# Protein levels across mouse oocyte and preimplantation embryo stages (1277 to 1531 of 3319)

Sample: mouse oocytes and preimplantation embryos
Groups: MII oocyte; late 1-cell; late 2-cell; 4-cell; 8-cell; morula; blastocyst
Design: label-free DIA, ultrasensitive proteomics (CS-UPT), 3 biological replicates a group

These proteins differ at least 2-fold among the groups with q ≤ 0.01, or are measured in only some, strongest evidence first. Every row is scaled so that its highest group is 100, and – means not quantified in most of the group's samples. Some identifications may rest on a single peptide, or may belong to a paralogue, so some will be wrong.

Symbol,Accession,Name,MII oocyte,late 1-cell,late 2-cell,4-cell,8-cell,morula,blastocyst
Wdr74,Q8VCG3,WD repeat-containing protein 74,–,–,9,23,62,88,100
Atrx,Q61687,Transcriptional regulator ATRX,42,49,26,22,33,38,100
Plaa,P27612,Phospholipase A-2-activating protein,90,85,97,100,84,88,37
Tor1aip2,Q9ER81,"Torsin-1A-interacting protein 2, isoform IFRG15",5,8,–,–,6,20,100
Klc1,O88447,Kinesin light chain 1,77,83,76,100,13,49,14
Pld1,Q9Z280,Phospholipase D1,69,81,100,94,86,77,36
Ezhip,B1B0V2,EZH inhibitory protein,32,69,81,100,71,70,24
Syvn1,Q9DBY1,E3 ubiquitin-protein ligase synoviolin,72,100,84,83,68,45,27
Wdr33,Q8K4P0,pre-mRNA 3' end processing protein WDR33,89,72,27,31,44,52,100
Jpt1,P97825,Jupiter microtubule associated homolog 1,100,15,16,12,6,8,8
Fam117b,Q3U3E2,Protein FAM117B,53,97,100,83,27,39,31
Nfrkb,Q6PIJ4,Nuclear factor related to kappa-B-binding protein,100,87,23,24,35,44,69
Vapa,Q9WV55,Vesicle-associated membrane protein-associated protein A,86,89,98,100,64,53,36
Rbbp6,P97868,E3 ubiquitin-protein ligase RBBP6,–,–,26,57,74,71,100
Naprt,Q8CC86,Nicotinate phosphoribosyltransferase,75,90,88,100,85,86,31
Chchd1,Q9CQA6,Small ribosomal subunit protein mS37,22,–,–,15,27,15,100
Utp6,Q8VCY6,U3 small nucleolar RNA-associated protein 6 homolog,8,–,18,27,33,59,100
Ciao2a,Q9DCL2,Cytosolic iron-sulfur assembly component 2A,18,17,25,19,28,51,100
Entpd6,Q3U0P5,Ectonucleoside triphosphate diphosphohydrolase 6,100,74,89,87,66,35,30
Aqr,Q8CFQ3,RNA helicase aquarius,36,26,30,31,48,57,100
Pgls,Q9CQ60,6-phosphogluconolactonase,89,89,100,100,74,72,29
Prp4k,Q61136,Serine/threonine-protein kinase PRP4 homolog,23,25,29,33,58,55,100
Spcs2,Q9CYN2,Signal peptidase complex subunit 2,100,81,69,61,42,37,65
Sap30,O88574,Histone deacetylase complex subunit SAP30,100,33,10,9,18,–,18
Tardbp,Q921F2,TAR DNA-binding protein 43,39,41,30,32,41,43,100
Nop9,Q8BMC4,Nucleolar protein 9,–,–,19,25,53,54,100
Mtch2,Q791V5,Mitochondrial carrier homolog 2,12,27,–,–,16,35,100
Hspbap1,Q8BK58,HSPB1-associated protein 1,26,30,29,34,41,40,100
Eif3b,Q8JZQ9,Eukaryotic translation initiation factor 3 subunit B,38,32,34,37,53,61,100
Slc9a3,G3X939,Sodium/hydrogen exchanger 3,63,82,100,92,73,49,14
Ptpn11,P35235,Tyrosine-protein phosphatase non-receptor type 11,88,90,91,100,85,76,40
Rrp7a,Q9D1C9,Ribosomal RNA-processing protein 7 homolog A,–,–,–,6,34,36,100
Ube2q2,Q8K2Z8,Ubiquitin-conjugating enzyme E2 Q2,55,73,73,100,29,22,7
Esco2,Q8CIB9,N-acetyltransferase ESCO2,25,39,20,43,87,83,100
Polr1b,P70700,DNA-directed RNA polymerase I subunit RPA2,17,11,18,16,52,56,100
Osbpl10,S4R1M9,Oxysterol-binding protein-related protein 10,100,96,84,73,59,30,30
Ube2d3,P61079,Ubiquitin-conjugating enzyme E2 D3,84,80,92,100,77,73,25
Eloa,Q8CB77,Elongin-A,77,25,56,81,100,98,93
Efhd2,Q9D8Y0,EF-hand domain-containing protein D2,–,–,–,–,–,12,100
Aldh1b1,Q9CZS1,"Aldehyde dehydrogenase X, mitochondrial",100,89,79,58,64,27,18
Calcoco1,Q8CGU1,Calcium-binding and coiled-coil domain-containing protein 1,94,94,100,92,71,64,35
Gsta4,P24472,Glutathione S-transferase A4,70,80,83,100,90,89,30
Mapk8,Q91Y86,Mitogen-activated protein kinase 8,69,87,92,100,84,71,31
Dlgap5,Q8K4R9,Disks large-associated protein 5,100,78,70,53,40,31,42
Ybx1,P62960,Y-box-binding protein 1,58,50,28,32,29,94,100
Mrpl46,Q9EQI8,Large ribosomal subunit protein mL46,23,24,24,30,47,41,100
Nsf,P46460,Vesicle-fusing ATPase,94,83,100,94,92,86,34
Ints1,Q6P4S8,Integrator complex subunit 1,15,–,13,29,47,48,100
Nufip2,Q5F2E7,FMR1-interacting protein NUFIP2,30,35,47,48,51,69,100
Tsc22d1,P62500,TSC22 domain family protein 1,100,73,64,38,31,24,19
Cmss1,Q9CZT6,Protein CMSS1,–,–,–,13,50,57,100
Add1,Q9QYC0,Alpha-adducin,94,100,61,49,36,42,83
Ddx3y,Q62095,ATP-dependent RNA helicase DDX3Y,–,–,–,–,10,23,100
Smarce1,O54941,SWI/SNF-related matrix-associated actin-dependent regulator of chromatin subfamily E member 1,37,32,28,28,40,48,100
Oxct2b/Oxct2a,Q9ESL0,"Succinyl-CoA:3-ketoacid coenzyme A transferase 2B, mitochondrial",17,72,90,70,100,65,26
Mettl5,Q8K1A0,rRNA N(6)-adenosine-methyltransferase METTL5,21,17,–,–,23,61,100
Nin,Q61043,Ninein,83,100,61,51,44,40,16
Akr1b8,P45377,Aldose reductase-related protein 2,32,35,37,43,43,41,100
Dnaja4,Q9JMC3,DnaJ homolog subfamily A member 4,100,95,100,99,99,83,35
Txndc2,Q6P902,Thioredoxin domain-containing protein 2,100,91,100,96,89,79,26
Cltb,Q6IRU5,Clathrin light chain B,97,68,100,77,67,63,28
Setd3,Q91WC0,Actin-histidine N-methyltransferase,32,20,20,19,24,34,100
Smoc2,Q8CD91,SPARC-related modular calcium-binding protein 2,100,38,13,–,–,–,–
Polr2f,P61219,"DNA-directed RNA polymerases I, II, and III subunit RPABC2",16,35,57,58,73,100,85
Stk24,Q99KH8,Serine/threonine-protein kinase 24,32,40,35,37,45,77,100
Foxo3,Q9WVH4,Forkhead box protein O3,48,100,83,39,26,54,23
Rpe,Q8VEE0,Ribulose-phosphate 3-epimerase,77,100,100,67,70,77,24
Gstm5,P48774,Glutathione S-transferase Mu 5,83,73,81,100,80,87,25
Actr8,Q8R2S9,Actin-related protein 8,33,33,29,18,33,48,100
Cetn2,Q9R1K9,Centrin-2,100,79,48,50,24,24,27
Trim11,Q99PQ2,E3 ubiquitin-protein ligase TRIM11,71,100,49,20,22,–,15
Rnf115,Q9D0C1,E3 ubiquitin-protein ligase RNF115,13,16,13,28,56,77,100
Plin2,P43883,Perilipin-2,24,18,20,23,13,34,100
Lztfl1,Q9JHQ5,Leucine zipper transcription factor-like protein 1,87,90,97,100,94,84,37
Pafah1b3,Q61205,Platelet-activating factor acetylhydrolase IB subunit alpha1,92,89,100,98,73,81,35
Otub1,Q7TQI3,Ubiquitin thioesterase OTUB1,93,86,89,100,82,81,36
Serbp1,Q9CY58,SERPINE1 mRNA-binding protein 1,39,33,39,39,44,72,100
Rps19bp1,Q8C6B9,Active regulator of SIRT1,–,–,5,18,30,36,100
Rbm33,Q9CXK9,RNA-binding protein 33,23,14,17,21,40,45,100
Fbxo38,Q8BMI0,F-box only protein 38,100,89,71,63,41,36,39
Strn,O55106,Striatin,92,94,97,100,86,79,41
Ep400,Q8CHI8,E1A-binding protein p400,64,100,51,31,28,26,70
Gpat3,Q8C0N2,Glycerol-3-phosphate acyltransferase 3,24,25,21,22,34,64,100
Stambp,Q9CQ26,STAM-binding protein,90,100,97,99,86,62,37
Slc44a2,Q8BY89,Choline transporter-like protein 2,100,67,81,75,60,53,24
Arvcf,P98203,Splicing regulator ARVCF,29,31,29,23,29,42,100
Gatad2b,Q8VHR5,Transcriptional repressor p66-beta,68,65,30,35,62,63,100
Gtf2e2,Q9D902,General transcription factor IIE subunit 2,17,15,28,33,58,47,100
Ctnnbl1,Q9CWL8,Beta-catenin-like protein 1,22,32,44,65,94,90,100
Anapc10,Q8K2H6,Anaphase-promoting complex subunit 10,32,49,24,42,63,100,88
Thrap3,Q569Z6,Thyroid hormone receptor-associated protein 3,31,37,38,43,41,50,100
Riok3,Q9DBU3,Serine/threonine-protein kinase RIO3,31,41,38,23,58,95,100
Hexa,P29416,Beta-hexosaminidase subunit alpha,–,–,–,–,–,11,100
Ugdh,O70475,UDP-glucose 6-dehydrogenase,34,37,37,46,51,46,100
Ubxn1,Q922Y1,UBX domain-containing protein 1,34,35,40,44,62,99,100
Brd2,Q7JJ13,Bromodomain-containing protein 2,63,61,20,35,57,96,100
Rnf213,E9Q555,E3 ubiquitin-protein ligase RNF213,23,28,29,25,56,56,100
Anxa6,P14824,Annexin A6,87,82,97,100,91,91,37
Pdxp,P60487,Chronophin,82,85,97,100,89,93,35
Stx5,Q8K1E0,Syntaxin-5,91,91,100,94,75,58,35
Mcm7,Q61881,DNA replication licensing factor MCM7,39,41,40,38,45,50,100
Pebp1,P70296,Phosphatidylethanolamine-binding protein 1,100,76,95,93,86,78,34
Incenp,Q9WU62,Inner centromere protein,27,38,35,47,58,59,100
Cox16,Q9CR63,"Cytochrome c oxidase assembly protein COX16 homolog, mitochondrial",100,77,38,32,21,35,28
Naa25,Q8BWZ3,"N-alpha-acetyltransferase 25, NatB auxiliary subunit",41,36,34,34,44,59,100
Eif4a3,Q91VC3,Eukaryotic initiation factor 4A-III,37,32,43,51,69,77,100
Aurkc,O88445,Aurora kinase C,100,83,39,24,42,43,54
Fpgs,P48760,"Folylpolyglutamate synthase, mitochondrial",93,100,99,92,71,57,34
Ube2s,Q921J4,Ubiquitin-conjugating enzyme E2 S,100,69,65,66,49,46,27
Rnf25,Q9QZR0,E3 ubiquitin-protein ligase RNF25,100,100,90,79,70,55,32
Esyt1,Q3U7R1,Extended synaptotagmin-1,95,100,99,100,79,64,42
Htra1,Q9R118,Serine protease HTRA1,100,65,65,62,52,54,35
Alkbh5,Q3TSG4,RNA demethylase ALKBH5,100,84,42,42,37,37,55
Rab22a,P35285,Ras-related protein Rab-22A,97,77,95,100,82,89,29
Bud31,Q6PGH1,Protein BUD31 homolog,15,–,17,21,40,35,100
Mak16,Q8BGS0,Protein MAK16 homolog,–,–,12,20,31,63,100
Pold2,O35654,DNA polymerase delta subunit 2,60,66,45,32,40,43,100
Galnt12,Q8BGT9,Polypeptide N-acetylgalactosaminyltransferase 12,100,90,90,94,83,79,33
Tom1,O88746,Target of Myb1 membrane trafficking protein,21,35,34,36,45,74,100
Eif3l,Q8QZY1,Eukaryotic translation initiation factor 3 subunit L,44,34,37,39,54,76,100
Map4k5,Q8BPM2,Mitogen-activated protein kinase kinase kinase kinase 5,91,100,94,82,79,66,35
Rab8b,P61028,Ras-related protein Rab-8B,75,100,98,74,63,55,20
Slc7a6,Q8BGK6,Y+L amino acid transporter 2,20,27,28,43,34,38,100
Elob,P62869,Elongin-B,90,86,100,98,86,76,35
Syngr3,Q8R191,Synaptogyrin-3,91,94,98,100,82,84,32
Txnrd1,Q9JMH6,"Thioredoxin reductase 1, cytoplasmic",95,87,92,100,90,85,40
Tuba3a,P05214,Tubulin alpha-3 chain,68,100,99,98,83,98,28
Btbd10,Q80X66,BTB/POZ domain-containing protein 10,100,88,35,23,22,21,28
Sfxn1,Q99JR1,Sideroflexin-1,17,28,29,34,44,43,100
Mier2,Q3U3N0,Mesoderm induction early response protein 2,100,82,21,–,–,–,10
Rbm25,B2RY56,RNA-binding protein 25,49,48,32,46,56,70,100
Adss1,P28650,Adenylosuccinate synthetase isozyme 1,100,96,89,81,63,72,29
Arglu1,Q3UL36,Arginine and glutamate-rich protein 1,31,30,33,49,58,69,100
Erp29,P57759,Endoplasmic reticulum resident protein 29,84,91,100,85,47,37,34
Syf2,Q9D198,Pre-mRNA-splicing factor SYF2,100,61,25,28,35,49,51
Igbp1,Q61249,Immunoglobulin-binding protein 1,89,92,100,100,77,79,35
Pfkp,Q9WUA3,"ATP-dependent 6-phosphofructokinase, platelet type",79,92,100,97,100,89,34
Prdx6,O08709,Peroxiredoxin-6,36,34,46,52,50,70,100
Gsta2,P10648,Glutathione S-transferase A2,78,91,96,100,86,80,31
Dhx30,Q99PU8,ATP-dependent RNA helicase DHX30,41,46,28,33,61,67,100
Rpl31,P62900,Large ribosomal subunit protein eL31,37,42,28,33,56,98,100
Tfrc,Q62351,Transferrin receptor protein 1,41,33,42,59,78,100,53
Eno1,P17182,Alpha-enolase,75,72,83,100,81,91,38
Sec22a,Q8BH47,Vesicle-trafficking protein SEC22a,84,100,99,72,73,36,34
Scpep1,Q920A5,Retinoid-inducible serine carboxypeptidase,–,–,–,10,28,44,100
Cpsf2,O35218,Cleavage and polyadenylation specificity factor subunit 2,75,58,31,30,36,36,100
Cirbp,P60824,Cold-inducible RNA-binding protein,100,94,61,55,41,34,36
Cluh,Q5SW19,Clustered mitochondria protein homolog,37,43,37,35,38,49,100
Havcr1,Q5QNS5,Hepatitis A virus cellular receptor 1 homolog,–,–,–,–,–,20,100
Mfap1a/Mfap1b,C0HKD8,Microfibrillar-associated protein 1A,22,30,33,34,38,46,100
Nudt4,Q8R2U6,Diphosphoinositol polyphosphate phosphohydrolase 2,28,–,24,28,45,98,100
Slc26a6,Q8CIW6,Solute carrier family 26 member 6,92,100,100,65,74,37,14
Pou5f1,P20263,"POU domain, class 5, transcription factor 1",16,–,–,–,21,72,100
Myg1,Q9JK81,MYG1 exonuclease,34,37,39,51,77,96,100
Herc2,Q4U2R1,E3 ubiquitin-protein ligase HERC2,98,100,59,49,46,38,29
Lamtor5,Q9D1L9,Ragulator complex protein LAMTOR5,100,45,59,60,42,30,23
Ddi2,A2ADY9,Protein DDI1 homolog 2,89,97,100,84,76,75,36
Trip12,G5E870,E3 ubiquitin-protein ligase TRIP12,62,77,69,52,41,48,100
Bcap29,Q61334,B-cell receptor-associated protein 29,93,93,100,99,65,45,36
Cpsf1,Q9EPU4,Cleavage and polyadenylation specificity factor subunit 1,67,55,32,33,41,53,100
Vma21,Q78T54,Vacuolar ATPase assembly integral membrane protein Vma21,48,99,64,100,50,29,16
Myo18a,Q9JMH9,Unconventional myosin-XVIIIa,100,91,82,79,72,60,37
Erlec1,Q8VEH8,Endoplasmic reticulum lectin 1,100,96,89,86,62,36,38
Pak1,O88643,Serine/threonine-protein kinase PAK 1,84,88,92,100,82,75,36
Cfl2,P45591,Cofilin-2,100,76,87,98,60,88,31
Tm7sf3,Q9CRG1,Transmembrane 7 superfamily member 3,94,91,100,93,77,51,37
Nisch,Q80TM9,Nischarin,19,12,–,–,25,17,100
Snx12,O70493,Sorting nexin-12,88,94,91,100,81,77,36
Nsmce2,Q91VT1,E3 SUMO-protein ligase NSE2,9,–,–,–,62,–,100
Mtap,Q9CQ65,S-methyl-5'-thioadenosine phosphorylase,84,80,92,100,90,91,39
Spcs1,Q9D958,Signal peptidase complex subunit 1,100,89,90,97,35,22,54
Surf4,Q64310,Surfeit locus protein 4,75,67,69,100,55,61,26
Sumo2,P61957,Small ubiquitin-related modifier 2,34,34,31,33,57,76,100
Cdan1,Q8CC12,Codanin-1,–,–,23,42,77,100,73
Arl3,Q9WUL7,ADP-ribosylation factor-like protein 3,80,73,88,100,82,89,31
Arih1,Q9Z1K5,E3 ubiquitin-protein ligase ARIH1,79,75,94,100,89,78,37
Usp1,Q8BJQ2,Ubiquitin carboxyl-terminal hydrolase 1,9,–,–,26,36,65,100
Pcbd1,P61458,Pterin-4-alpha-carbinolamine dehydratase,77,90,100,97,85,87,29
Smyd3,Q9CWR2,Histone-lysine N-methyltransferase SMYD3,81,100,71,53,44,26,62
Tdpoz5,Q6YCH1,TD and POZ domain-containing protein 5,–,–,95,98,100,88,17
Synj1,Q8CHC4,Synaptojanin-1,92,99,94,100,84,72,42
Tacc1,Q6Y685,Transforming acidic coiled-coil-containing protein 1,96,100,95,92,60,60,28
Ppp4r3a,Q6P2K6,Serine/threonine-protein phosphatase 4 regulatory subunit 3A,24,19,31,25,48,57,100
Pfkl,P12382,"ATP-dependent 6-phosphofructokinase, liver type",84,89,100,99,94,89,39
Yy1,Q00899,Transcriptional repressor protein YY1,–,–,13,25,50,92,100
Pawr,Q925B0,PRKC apoptosis WT1 regulator protein,56,35,–,5,–,–,100
Tut7,Q5BLK4,Terminal uridylyltransferase 7,34,9,12,22,27,50,100
Hsp90ab1,P11499,Heat shock protein HSP 90-beta,55,53,45,41,46,74,100
Capg,P24452,Macrophage-capping protein,27,40,45,49,49,44,100
Ppme1,Q8BVQ5,Protein phosphatase methylesterase 1,84,83,96,100,88,73,35
Hip1,Q8VD75,Huntingtin-interacting protein 1,11,8,4,20,22,32,100
Cops8,Q8VBV7,COP9 signalosome complex subunit 8,88,100,98,85,75,74,30
Ckm,P07310,Creatine kinase M-type,15,17,17,29,22,100,10
Pold1,P52431,DNA polymerase delta catalytic subunit,56,49,31,30,34,44,100
Acaa1b,Q8VCH0,"3-ketoacyl-CoA thiolase B, peroxisomal",72,83,100,61,58,45,22
Ywhab,Q9CQV8,14-3-3 protein beta/alpha,70,84,88,97,81,100,34
Sec22b,O08547,Vesicle-trafficking protein SEC22b,89,89,93,100,62,54,36
Snrpb2,Q9CQI7,U2 small nuclear ribonucleoprotein B'',38,32,33,36,49,41,100
Ndrg3,Q9QYF9,Protein NDRG3,24,–,25,–,32,55,100
Atic,Q9CWJ9,Bifunctional purine biosynthesis protein ATIC,41,43,52,60,75,100,88
Dnajc10,Q9DC23,DnaJ homolog subfamily C member 10,100,75,51,52,27,19,46
Eef1e1,Q9D1M4,Eukaryotic translation elongation factor 1 epsilon-1,37,29,38,45,63,68,100
Eed,Q921E6,Polycomb protein EED,36,30,29,28,45,42,100
Tmem63b,Q3TWI9,Mechanosensitive cation channel TMEM63B,94,96,100,95,77,64,36
Polrmt,Q8BKF1,"DNA-directed RNA polymerase, mitochondrial",27,30,28,40,56,80,100
Larp1,Q6ZQ58,La-related protein 1,56,44,15,26,42,58,100
Osbp,Q3B7Z2,Oxysterol-binding protein 1,90,99,100,97,74,73,41
Tmed5,Q9CXE7,Transmembrane emp24 domain-containing protein 5,22,34,63,66,94,100,57
Map1s,Q8C052,Microtubule-associated protein 1S,25,33,28,46,82,66,100
Dpf2,Q61103,Zinc finger protein ubi-d4,17,40,20,29,54,78,100
Tnks1bp1,P58871,182 kDa tankyrase-1-binding protein,92,100,85,78,52,46,34
Ssr4,Q62186,Translocon-associated protein subunit delta,37,31,32,38,38,39,100
Rbm27,Q5SFM8,RNA-binding protein 27,31,52,53,47,61,56,100
Ssb,P32067,Lupus La protein homolog,56,52,40,40,46,52,100
Man2c1,Q91W89,Alpha-mannosidase 2C1,90,80,92,94,100,82,38
Cacybp,Q9CXW3,Calcyclin-binding protein,39,43,42,40,36,59,100
Actr5,Q80US4,Actin-related protein 5,–,–,20,52,62,100,53
Sapcd2,Q9D818,Suppressor APC domain-containing protein 2,–,–,36,55,51,100,14
Ube2c,Q9D1C1,Ubiquitin-conjugating enzyme E2 C,30,23,49,41,73,100,64
Ssh3,Q8K330,Protein phosphatase Slingshot homolog 3,72,75,83,100,86,80,36
Bnip3l,Q9Z2F7,BCL2/adenovirus E1B 19 kDa protein-interacting protein 3-like,31,25,41,44,67,93,100
Rabep2,Q91WG2,Rab GTPase-binding effector protein 2,31,42,45,57,80,97,100
Wnk2,Q3UH66,Serine/threonine-protein kinase WNK2,93,93,100,96,80,64,39
Smc5,Q8CG46,Structural maintenance of chromosomes protein 5,16,14,–,–,44,60,100
Ebp,P70245,"3-beta-hydroxysteroid-Delta(8),Delta(7)-isomerase",–,–,–,–,17,17,100
Paics,Q9DCL9,Bifunctional phosphoribosylaminoimidazole carboxylase/phosphoribosylaminoimidazole succinocarboxamide synthetase,40,45,44,50,66,84,100
Nipbl,Q6KCD5,Nipped-B-like protein,–,–,15,37,55,35,100
Pnp,P23492,Purine nucleoside phosphorylase,31,31,59,76,74,80,100
Rab11b,P46638,Ras-related protein Rab-11B,92,89,90,100,78,84,35
Nek3,Q9R0A5,Serine/threonine-protein kinase Nek3,90,87,97,100,68,83,28
Pias4,Q9JM05,E3 SUMO-protein ligase PIAS4,24,18,–,–,51,46,100
Eif3i,Q9QZD9,Eukaryotic translation initiation factor 3 subunit I,49,49,40,47,63,86,100
Rsrc2,A2RTL5,Arginine/serine-rich coiled-coil protein 2,15,–,44,44,54,44,100
Pigb,Q9JJQ0,"GPI alpha-1,2-mannosyltransferase 3",56,92,100,34,47,13,59
Magi1,Q6RHR9,"Membrane-associated guanylate kinase, WW and PDZ domain-containing protein 1",100,100,82,62,58,45,28
Mgat4a,Q812G0,"Alpha-1,3-mannosyl-glycoprotein 4-beta-N-acetylglucosaminyltransferase A",88,82,91,90,100,78,38
Znf496,Q5SXI5,Zinc finger protein 496,98,80,100,93,75,58,18
Mink1,Q9JM52,Misshapen-like kinase 1,100,94,86,79,67,48,29
Mrpl15,Q9CPR5,Large ribosomal subunit protein uL15m,31,35,34,35,53,66,100
Ppm1l,Q8BHN0,Protein phosphatase 1L,–,–,–,22,50,99,100
Prkcd,P28867,Protein kinase C delta type,100,95,82,84,89,65,39
Mcm2,P97310,DNA replication licensing factor MCM2,52,42,39,40,53,55,100
Fbxo21,Q8VDH1,F-box only protein 21,100,79,11,–,–,–,66
Canx,P35564,Calnexin,90,79,97,100,58,45,47
Llgl2,Q3TJ91,LLGL scribble cell polarity complex component 2,38,53,70,80,83,68,100
Naa30,Q8CES0,N-alpha-acetyltransferase 30,100,93,79,66,49,44,34
Itpr2,Q9Z329,"Inositol 1,4,5-trisphosphate-gated calcium channel ITPR2",21,23,11,–,28,36,100
Prune1,Q8BIW1,Exopolyphosphatase PRUNE1,83,94,100,91,73,78,36
Mars2,Q499X9,"Methionine--tRNA ligase, mitochondrial",22,56,44,69,91,78,100
Akt3,Q9WUA6,RAC-gamma serine/threonine-protein kinase,100,97,90,93,88,74,35
Dnal4,Q9DCM4,Dynein axonemal light chain 4,69,100,44,44,30,26,31
Bcar1,Q61140,Breast cancer anti-estrogen resistance protein 1,89,81,100,89,61,29,29
Dis3l2,Q8CI75,DIS3-like exonuclease 2,51,66,84,100,84,75,19
Mcm5,P49718,DNA replication licensing factor MCM5,39,33,41,40,52,60,100
Abl2,Q4JIM5,Tyrosine-protein kinase ABL2,67,95,100,81,56,42,28